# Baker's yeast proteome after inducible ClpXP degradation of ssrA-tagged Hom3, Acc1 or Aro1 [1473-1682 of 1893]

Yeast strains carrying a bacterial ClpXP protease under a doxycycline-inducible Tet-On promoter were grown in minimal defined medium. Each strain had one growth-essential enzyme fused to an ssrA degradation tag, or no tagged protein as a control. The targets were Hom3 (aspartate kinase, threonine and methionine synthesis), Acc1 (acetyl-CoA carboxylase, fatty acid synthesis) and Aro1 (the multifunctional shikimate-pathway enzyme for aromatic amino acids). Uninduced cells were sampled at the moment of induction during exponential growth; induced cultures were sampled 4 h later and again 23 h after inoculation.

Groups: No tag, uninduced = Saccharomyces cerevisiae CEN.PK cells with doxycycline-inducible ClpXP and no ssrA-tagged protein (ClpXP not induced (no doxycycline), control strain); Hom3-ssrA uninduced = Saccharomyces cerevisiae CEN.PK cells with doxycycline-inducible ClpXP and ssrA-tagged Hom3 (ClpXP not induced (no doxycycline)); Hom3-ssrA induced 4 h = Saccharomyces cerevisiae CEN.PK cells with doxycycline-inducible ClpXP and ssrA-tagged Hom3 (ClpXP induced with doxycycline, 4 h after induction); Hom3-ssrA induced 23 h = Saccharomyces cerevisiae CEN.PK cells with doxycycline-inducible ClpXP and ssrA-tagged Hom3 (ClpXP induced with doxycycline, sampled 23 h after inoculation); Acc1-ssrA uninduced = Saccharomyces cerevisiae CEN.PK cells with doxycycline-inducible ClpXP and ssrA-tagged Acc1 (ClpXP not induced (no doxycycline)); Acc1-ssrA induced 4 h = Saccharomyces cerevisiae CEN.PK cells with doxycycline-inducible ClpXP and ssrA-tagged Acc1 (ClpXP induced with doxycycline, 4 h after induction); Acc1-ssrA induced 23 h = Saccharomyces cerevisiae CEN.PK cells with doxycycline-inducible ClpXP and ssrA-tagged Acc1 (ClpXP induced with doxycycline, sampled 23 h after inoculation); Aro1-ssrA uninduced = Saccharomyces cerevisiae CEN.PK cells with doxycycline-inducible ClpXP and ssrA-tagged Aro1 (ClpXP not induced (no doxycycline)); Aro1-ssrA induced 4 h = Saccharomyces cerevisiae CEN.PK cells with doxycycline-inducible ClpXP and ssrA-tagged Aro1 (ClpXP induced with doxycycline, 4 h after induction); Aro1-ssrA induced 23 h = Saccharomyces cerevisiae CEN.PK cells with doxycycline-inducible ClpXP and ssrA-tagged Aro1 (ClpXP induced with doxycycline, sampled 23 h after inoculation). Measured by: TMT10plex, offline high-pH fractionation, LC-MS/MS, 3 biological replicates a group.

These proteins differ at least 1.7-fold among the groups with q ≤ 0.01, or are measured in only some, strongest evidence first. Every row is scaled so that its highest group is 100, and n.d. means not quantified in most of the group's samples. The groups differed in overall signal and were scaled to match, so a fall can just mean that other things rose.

Symbol,Protein,"No tag, uninduced",Hom3-ssrA uninduced,Hom3-ssrA induced 4 h,Hom3-ssrA induced 23 h,Acc1-ssrA uninduced,Acc1-ssrA induced 4 h,Acc1-ssrA induced 23 h,Aro1-ssrA uninduced,Aro1-ssrA induced 4 h,Aro1-ssrA induced 23 h
NOP53,Ribosome biogenesis protein NOP53,47,55,89,62,35,98,86,38,100,47
TOM70,Mitochondrial import receptor subunit TOM70,52,49,80,96,42,81,100,41,69,81
HPT1,Hypoxanthine-guanine phosphoribosyltransferase,53,51,95,72,51,100,82,48,91,79
ZWF1,Glucose-6-phosphate 1-dehydrogenase,61,46,55,88,67,62,100,59,57,100
COQ4,"Ubiquinone biosynthesis protein COQ4, mitochondrial",38,41,84,100,79,68,79,42,90,81
YEH1,Sterol esterase 1,92,76,70,54,91,67,43,92,100,38
CIN4,GTP-binding protein CIN4,52,66,86,82,61,96,100,59,91,86
BUD3,Bud site selection protein 3,76,76,84,76,72,99,49,68,100,48
TFG2,Transcription initiation factor IIF subunit beta,63,69,96,58,59,96,83,62,100,47
GPI16,GPI transamidase component GPI16,51,56,76,95,56,78,100,56,86,92
TAF11,Transcription initiation factor TFIID subunit 11,50,56,90,72,43,100,97,45,86,63
RSC30,Chromatin structure-remodeling complex protein RSC30,47,48,88,83,37,63,100,42,66,86
HAT1,Histone acetyltransferase type B catalytic subunit,75,76,57,50,100,53,57,95,50,60
COY1,Protein CASP,59,52,87,100,52,86,70,48,80,85
ILV3,"Dihydroxy-acid dehydratase, mitochondrial",90,65,49,100,80,44,52,79,47,88
BUD14,Bud site selection protein 14,29,36,100,53,44,71,78,28,57,54
UBC9,SUMO-conjugating enzyme UBC9,91,100,71,53,87,67,43,85,54,40
POL30,Proliferating cell nuclear antigen,62,100,65,28,60,43,54,54,45,36
SIF2,SIR4-interacting protein SIF2,59,73,100,64,70,78,45,78,100,97
IDH2,"Isocitrate dehydrogenase [NAD] subunit 2, mitochondrial",86,81,65,66,98,64,57,90,69,100
GET3,ATPase GET3,69,78,58,54,59,80,100,48,62,62
IRC21,Increased recombination centers protein 21,90,100,59,49,89,61,43,96,69,51
RGD1,RHO GTPase-activating protein RGD1,40,46,71,100,38,67,70,40,66,72
CPR1,Peptidyl-prolyl cis-trans isomerase,46,35,67,73,30,61,100,30,59,80
NSI1,RNA polymerase I termination factor,58,55,77,91,51,100,84,57,92,59
AAT2,"Aspartate aminotransferase, cytoplasmic",86,81,63,53,91,67,54,88,61,100
SGD1,Suppressor of glycerol defect protein 1,55,62,87,73,55,85,100,55,77,71
LAP3,"Cysteine proteinase 1, mitochondrial",46,37,43,78,49,38,73,43,59,100
YDL086W,Putative carboxymethylenebutenolidase,53,55,72,87,54,55,44,50,56,100
YOR289W,Uncharacterized protein YOR289W,56,60,42,38,71,41,56,100,38,43
CCT8,T-complex protein 1 subunit theta,100,78,43,32,83,45,55,84,41,33
BPH1,Beige protein homolog 1,43,43,71,92,42,83,93,46,100,93
NOC3,Nucleolar complex-associated protein 3,51,56,76,81,56,70,100,50,70,73
STI1,Heat shock protein STI1,49,49,51,100,75,57,82,65,56,96
PIH1,Protein interacting with Hsp90 1,100,91,39,42,98,42,45,100,46,52
PXR1,Protein PXR1,73,50,99,57,88,100,49,74,100,63
RPL3,Large ribosomal subunit protein uL3,92,95,93,55,98,86,65,100,84,72
SNU114,Pre-mRNA-splicing factor SNU114,97,100,68,42,99,72,68,84,70,45
RPN8,26S proteasome regulatory subunit RPN8,82,80,50,61,91,64,76,100,43,50
EMG1,Ribosomal RNA small subunit methyltransferase NEP1,97,100,91,38,92,87,71,98,87,60
RPN9,26S proteasome regulatory subunit RPN9,45,50,45,54,55,62,100,50,46,64
FYV4,Small ribosomal subunit protein mS41,30,35,65,100,33,61,50,33,66,92
CDC12,Cell division control protein 12,91,91,80,53,100,78,79,100,85,53
SUR1,Mannosyl phosphorylinositol ceramide synthase SUR1,60,72,67,46,53,100,61,55,74,31
ILV5,"Ketol-acid reductoisomerase, mitochondrial",62,48,44,39,100,41,48,76,40,47
HTB2,Histone H2B.2,100,90,85,45,69,76,41,78,86,48
MSP1,Outer mitochondrial transmembrane helix translocase,78,87,51,41,100,55,47,87,49,48
YNL040W,Putative alanyl-tRNA editing protein alaX,54,55,78,86,48,74,100,51,72,78
AAH1,Adenine deaminase,82,100,75,33,63,65,37,64,59,98
MRPL19,Large ribosomal subunit protein uL11m,82,76,49,29,100,66,39,89,59,54
RAI1,Decapping nuclease RAI1,51,47,46,91,48,62,80,48,65,100
MGM1,"Dynamin-like GTPase MGM1, mitochondrial",47,46,68,100,44,57,74,47,62,80
UTP22,U3 small nucleolar RNA-associated protein 22,95,92,62,49,100,70,73,97,60,58
SEC22,Protein transport protein SEC22,90,92,46,52,88,37,61,100,40,48
TIM21,Mitochondrial import inner membrane translocase subunit TIM21,88,97,100,42,68,99,86,70,97,52
MEF2,"Ribosome-releasing factor 2, mitochondrial",46,48,81,89,45,92,79,47,91,100
TGL5,Triacylglycerol lipase 5,36,32,45,51,36,46,65,35,48,100
PSY2,Serine/threonine-protein phosphatase 4 regulatory subunit 3,57,57,81,69,45,77,100,48,83,60
ESF2,Pre-rRNA-processing protein ESF2,71,90,49,52,100,58,37,96,45,36
GPA1,Guanine nucleotide-binding protein alpha-1 subunit,93,93,88,60,100,81,63,94,71,53
GPI12,N-acetylglucosaminyl-phosphatidylinositol de-N-acetylase,80,93,53,55,100,51,46,96,68,48
IRE1,Serine/threonine-protein kinase/endoribonuclease IRE1,44,42,68,97,40,77,100,42,77,85
SAM50,Sorting assembly machinery 50 kDa subunit,95,82,52,55,98,48,54,100,51,69
YMR265C,Uncharacterized protein YMR265C,38,40,69,100,42,55,68,38,63,98
COG8,Conserved oligomeric Golgi complex subunit 8,50,54,100,76,48,83,65,44,91,73
TVP23,Golgi apparatus membrane protein TVP23,57,65,100,90,54,86,93,55,84,79
MNP1,Large ribosomal subunit protein bL12m,60,49,82,100,52,89,76,47,79,64
CRM1,Exportin-1,56,60,67,98,58,61,100,62,63,80
TRX2,Thioredoxin-2,100,99,47,45,74,57,60,90,50,35
AST1,Protein AST1,84,96,50,32,100,51,39,90,43,37
PGM2,Phosphoglucomutase 2,33,32,43,100,46,29,74,54,40,72
FMC1,"ATP synthase assembly factor FMC1, mitochondrial",35,35,49,94,33,44,64,35,51,100
PNC1,Nicotinamidase,52,68,47,86,65,38,95,82,45,100
YBL036C,Pyridoxal phosphate homeostasis protein,47,39,59,100,54,59,83,48,49,86
ENO1,Enolase 1,47,43,37,33,46,30,100,54,31,85
GTF1,"Glutamyl-tRNA(Gln) amidotransferase subunit F, mitochondrial",84,71,96,65,71,76,50,77,100,92
TFC4,Transcription factor tau 131 kDa subunit,56,65,92,100,58,73,83,67,81,85
LTE1,Guanine nucleotide exchange factor LTE1,56,63,86,88,59,99,97,57,100,88
UTP30,Ribosome biogenesis protein UTP30,95,100,73,36,99,68,50,98,70,41
RRT2,Diphthine methyltransferase,100,97,94,35,94,68,38,86,64,49
GLE2,mRNA export factor GLE2,84,85,75,53,100,78,68,97,88,52
PPT1,Serine/threonine-protein phosphatase T,92,92,72,53,100,76,50,93,65,49
RHO2,GTP-binding protein RHO2,68,70,85,56,57,95,100,59,97,64
IRC20,Uncharacterized ATP-dependent helicase IRC20,90,95,87,49,86,100,63,97,84,51
SRS2,ATP-dependent DNA helicase SRS2,65,80,64,62,68,100,94,66,94,56
PMT4,Dolichyl-phosphate-mannose--protein mannosyltransferase 4,57,60,74,87,60,64,80,54,76,100
YGL140C,Uncharacterized membrane protein YGL140C,63,60,64,63,53,90,60,56,100,52
SFT2,Protein transport protein SFT2,59,58,100,94,52,79,61,51,84,93
PRS1,Ribose-phosphate pyrophosphokinase 1,97,90,72,37,100,78,56,99,66,50
SEN2,tRNA-splicing endonuclease subunit SEN2,58,64,100,90,58,94,74,53,92,82
RTK1,Probable serine/threonine-protein kinase RTK1,50,42,86,75,38,100,37,39,57,39
RMI1,RecQ-mediated genome instability protein 1,41,46,61,84,41,66,67,40,79,100
TMN3,Transmembrane 9 superfamily member 3,44,52,68,94,45,65,69,49,76,100
UTP14,U3 small nucleolar RNA-associated protein 14,84,100,70,42,74,67,44,82,63,42
RQC1,Ribosome quality control complex subunit 1,95,97,65,86,94,66,58,100,75,48
MNN2,"Alpha-1,2-mannosyltransferase MNN2",96,91,70,64,97,74,57,100,69,56
SEC16,COPII coat assembly protein SEC16,98,88,81,36,100,84,47,97,76,52
VAC7,Vacuolar segregation protein 7,42,39,98,94,35,100,51,29,91,68
ARX1,Probable metalloprotease ARX1,100,76,42,50,75,87,62,70,71,45
LSB5,LAS seventeen-binding protein 5,91,76,87,66,100,84,67,67,90,31
RHO3,GTP-binding protein RHO3,70,78,84,59,50,93,100,63,100,71
SEC53,Phosphomannomutase,59,63,74,59,54,100,71,44,66,60
HEM4,Uroporphyrinogen-III synthase,69,71,76,38,78,92,63,72,100,35
LEU1,3-isopropylmalate dehydratase,91,73,72,42,82,100,53,76,78,58
MES1,"Methionine--tRNA ligase, cytoplasmic",95,76,44,54,100,54,61,92,54,48
GTT3,Glutathione transferase 3,39,39,73,100,49,56,68,49,56,76
TMA46,Translation machinery-associated protein 46,100,76,71,56,96,96,48,91,86,55
PIM1,"Lon protease homolog, mitochondrial",55,52,66,95,55,74,100,53,64,100
LAM1,Membrane-anchored lipid-binding protein LAM1,41,39,63,100,38,82,44,42,76,81
DDP1,Diphosphoinositol polyphosphate phosphohydrolase DDP1,91,96,63,46,99,65,54,100,52,49
BOI2,BEM1-interacting protein 2,66,69,100,87,50,86,99,53,90,77
ALG9,"Alpha-1,2-mannosyltransferase ALG9",39,43,68,100,38,64,89,36,63,100
NTH1,Cytosolic neutral trehalase,42,45,42,58,50,46,100,54,40,61
TOR1,Serine/threonine-protein kinase TOR1,56,63,74,82,59,71,72,54,83,100
ENP1,Essential nuclear protein 1,80,91,86,49,100,90,62,84,78,43
GLN4,Glutamine--tRNA ligase,99,95,79,53,100,82,76,98,67,58
TMA16,Translation machinery-associated protein 16,84,78,87,53,71,100,72,76,84,51
TRS65,Trafficking protein particle complex II-specific subunit 65,91,100,45,30,89,51,39,93,44,46
RPN3,26S proteasome regulatory subunit RPN3,60,64,56,82,70,56,88,65,55,100
CCH1,Calcium-channel protein CCH1,93,81,100,75,73,97,51,70,98,44
CPS1,Carboxypeptidase S,69,61,100,91,71,78,47,69,90,64
AIM34,"Altered inheritance of mitochondria protein 34, mitochondrial",71,79,88,33,63,100,88,58,89,42
HOT1,High-osmolarity-induced transcription protein 1,56,61,95,100,57,98,84,49,92,91
SLA2,Protein SLA2,57,58,99,78,52,99,83,53,97,100
TRL1,tRNA ligase,54,55,72,100,54,57,95,57,67,84
KAE1,tRNA N6-adenosine threonylcarbamoyltransferase,92,80,57,51,100,58,59,100,53,53
SUP45,Eukaryotic peptide chain release factor subunit 1,95,90,82,50,100,70,67,97,66,51
TIM9,Mitochondrial import inner membrane translocase subunit TIM9,96,68,54,52,100,53,37,91,44,73
BYE1,Transcription factor BYE1,60,75,88,72,47,97,100,51,89,71
EGD1,Nascent polypeptide-associated complex subunit beta-1,100,98,74,51,88,82,51,87,67,51
ARP9,Actin-like protein ARP9,76,86,37,51,100,41,46,97,40,43
VPS8,Vacuolar protein sorting-associated protein 8,58,60,91,71,56,86,82,57,100,84
CDC8,Thymidylate kinase,100,95,66,49,93,85,46,90,73,56
BOR1,Boron transporter 1,84,78,41,75,84,57,41,100,67,71
ADE1,Phosphoribosylaminoimidazole-succinocarboxamide synthase,56,53,60,60,51,70,100,45,56,67
MNN10,"Probable alpha-1,6-mannosyltransferase MNN10",92,90,67,53,100,76,52,93,70,54
RSM22,"Ribosome assembly protein RSM22, mitochondrial",97,100,99,46,74,96,70,88,89,50
VPS17,Vacuolar protein sorting-associated protein 17,80,85,92,87,77,100,88,82,89,48
ERG5,C-22 sterol desaturase ERG5,74,75,53,56,86,73,66,78,100,50
SES1,"Serine--tRNA ligase, cytoplasmic",97,93,77,69,96,76,74,100,72,52
BRN1,Condensin complex subunit 2,77,78,95,55,67,97,93,72,100,53
TRM7,tRNA (cytidine(32)/guanosine(34)-2'-O)-methyltransferase,51,62,100,95,50,93,93,58,88,73
LCB4,Sphingoid long chain base kinase 4,96,100,81,57,96,94,65,92,95,53
YGR130C,Uncharacterized protein YGR130C,68,75,100,83,60,64,56,71,87,79
HIS4,Histidine biosynthesis trifunctional protein,100,95,78,89,100,54,48,95,69,61
YPR148C,Uncharacterized protein YPR148C,54,52,64,100,59,71,81,55,66,91
MRPL40,Large ribosomal subunit protein uL24m,56,58,100,91,55,95,83,54,94,94
ROM2,RHO1 GDP-GTP exchange protein 2,50,54,73,100,52,70,70,56,70,68
LAS17,Proline-rich protein LAS17,80,78,64,47,70,70,85,85,100,63
PAN3,PAN2-PAN3 deadenylation complex subunit PAN3,38,43,63,66,33,68,100,56,59,78
TRR2,"Thioredoxin reductase 2, mitochondrial",52,69,100,94,57,89,95,63,89,89
MPS3,Spindle pole body assembly component MPS3,53,58,69,100,53,63,56,54,79,91
PEX29,Peroxisomal membrane protein PEX29,39,37,63,100,34,47,64,36,56,94
YBL055C,Deoxyribonuclease Tat-D,45,47,61,77,48,61,57,46,58,100
PRO3,Pyrroline-5-carboxylate reductase,100,79,54,42,94,55,78,82,51,58
EXO84,Exocyst complex component EXO84,65,66,80,100,56,87,92,60,83,88
ILV1,"Threonine dehydratase, mitochondrial",100,66,41,49,85,33,49,89,32,64
APQ12,Nuclear membrane organization protein APQ12,38,47,69,99,51,47,100,51,63,93
IFH1,Protein IFH1,44,46,70,36,38,88,73,31,84,100
NCA2,Nuclear control of ATPase protein 2,53,56,63,100,55,63,74,54,70,78
CDC24,Cell division control protein 24,62,59,59,100,56,67,57,58,62,37
SAP1,Protein SAP1,74,64,100,65,68,95,42,65,90,44
HIR3,Histone transcription regulator 3,52,50,81,100,51,77,82,53,70,84
PEP12,Syntaxin PEP12,90,85,69,38,67,100,84,79,76,52
POL12,DNA polymerase alpha subunit B,51,53,64,67,49,63,53,50,70,100
STE12,Protein STE12,57,51,100,91,59,95,79,58,90,78
MET6,5-methyltetrahydropteroyltriglutamate--homocysteine methyltransferase,84,63,50,59,100,49,83,85,49,78
MRS1,Mitochondrial RNA-splicing protein MRS1,80,81,55,48,77,57,47,100,58,45
ZUO1,Zuotin,100,95,63,43,100,69,40,84,60,44
TIF6,Eukaryotic translation initiation factor 6,77,100,45,45,98,44,46,87,40,42
RPN2,26S proteasome regulatory subunit RPN2,100,91,56,46,95,67,81,95,61,56
HRQ1,ATP-dependent helicase HRQ1,43,47,69,90,45,93,80,50,100,68
FRD1,Fumarate reductase 1,63,56,53,85,100,49,76,100,47,85
CAF130,Protein CAF130,64,77,90,80,78,100,63,82,92,43
TGL3,Triacylglycerol lipase 3,57,63,94,100,62,68,77,55,74,91
BSC6,Bypass of stop codon protein 6,62,63,80,52,51,81,63,48,100,48
RPL6B,Large ribosomal subunit protein eL6B,79,77,64,54,100,58,51,95,56,49
YNL115C,Uncharacterized vacuolar membrane protein YNL115C,92,93,91,54,100,87,53,94,92,55
KOG1,Target of rapamycin complex 1 subunit KOG1,66,58,96,93,50,100,92,55,99,93
PIB2,Glutamine sensor PIB2,75,68,76,64,100,41,49,89,51,62
RSM7,Small ribosomal subunit protein uS7m,58,62,78,100,57,81,72,53,82,80
YNL247W,Cysteine--tRNA ligase,99,79,46,41,100,43,44,96,46,40
YNL320W,Uncharacterized membrane protein YNL320W,76,79,81,51,71,79,100,70,77,62
SPT7,SAGA complex subunit SPT7,51,53,93,86,50,100,85,51,88,76
MIL1,Probable lipase MIL1,71,79,58,43,100,53,35,87,55,42
CCT7,T-complex protein 1 subunit eta,54,49,62,57,64,66,100,53,60,75
KAP122,Importin beta-like protein KAP122,91,100,63,48,93,63,51,77,66,52
CYS4,Cystathionine beta-synthase,78,56,55,92,99,45,66,87,53,100
PDI1,Protein disulfide-isomerase,65,58,80,39,37,100,78,42,74,61
SEC59,Dolichol kinase,48,63,82,99,47,89,83,52,100,83
YDR222W,SVF1-like protein YDR222W,74,73,53,35,87,77,100,80,46,34
MRPS12,Small ribosomal subunit protein uS12m,71,80,100,76,82,93,47,81,92,81
MRP13,Small ribosomal subunit protein mS27,66,71,52,57,100,54,50,81,50,62
FCF2,rRNA-processing protein FCF2,88,95,99,75,82,100,65,81,93,48
MET12,Methylenetetrahydrofolate reductase 1,84,96,48,58,94,53,58,100,55,68
SLN1,Osmosensing histidine protein kinase SLN1,53,74,92,93,58,93,100,69,95,96
CIC1,Proteasome-interacting protein CIC1,93,97,93,82,100,88,53,92,95,77
FAA2,Long-chain-fatty-acid--CoA ligase 2,48,58,57,89,67,47,100,63,58,72
SRM1,Guanine nucleotide exchange factor SRM1,78,81,81,73,71,72,37,71,74,100
PMA1,Plasma membrane ATPase 1,59,66,66,67,59,51,50,61,72,100
SRP72,Signal recognition particle subunit SRP72,92,57,91,59,100,98,67,98,98,61
CHS1,Chitin synthase 1,94,87,68,55,93,86,100,90,73,44
MCM5,Minichromosome maintenance protein 5,56,62,100,73,47,95,86,50,87,53
RPL43A,Large ribosomal subunit protein eL43A,100,77,78,59,77,70,48,83,75,75
LSG1,Large subunit GTPase 1,96,100,59,55,87,63,57,89,60,58
ARO7,Chorismate mutase,65,59,81,59,48,100,76,49,71,48
ADE6,Phosphoribosylformylglycinamidine synthase,100,64,47,67,85,44,61,79,40,53
CDC21,Thymidylate synthase,89,87,53,69,100,52,58,90,50,51
PEX8,Peroxisomal biogenesis factor 8,51,67,89,84,50,94,100,46,86,81
MAP2,Methionine aminopeptidase 2,46,40,50,82,52,55,58,54,51,100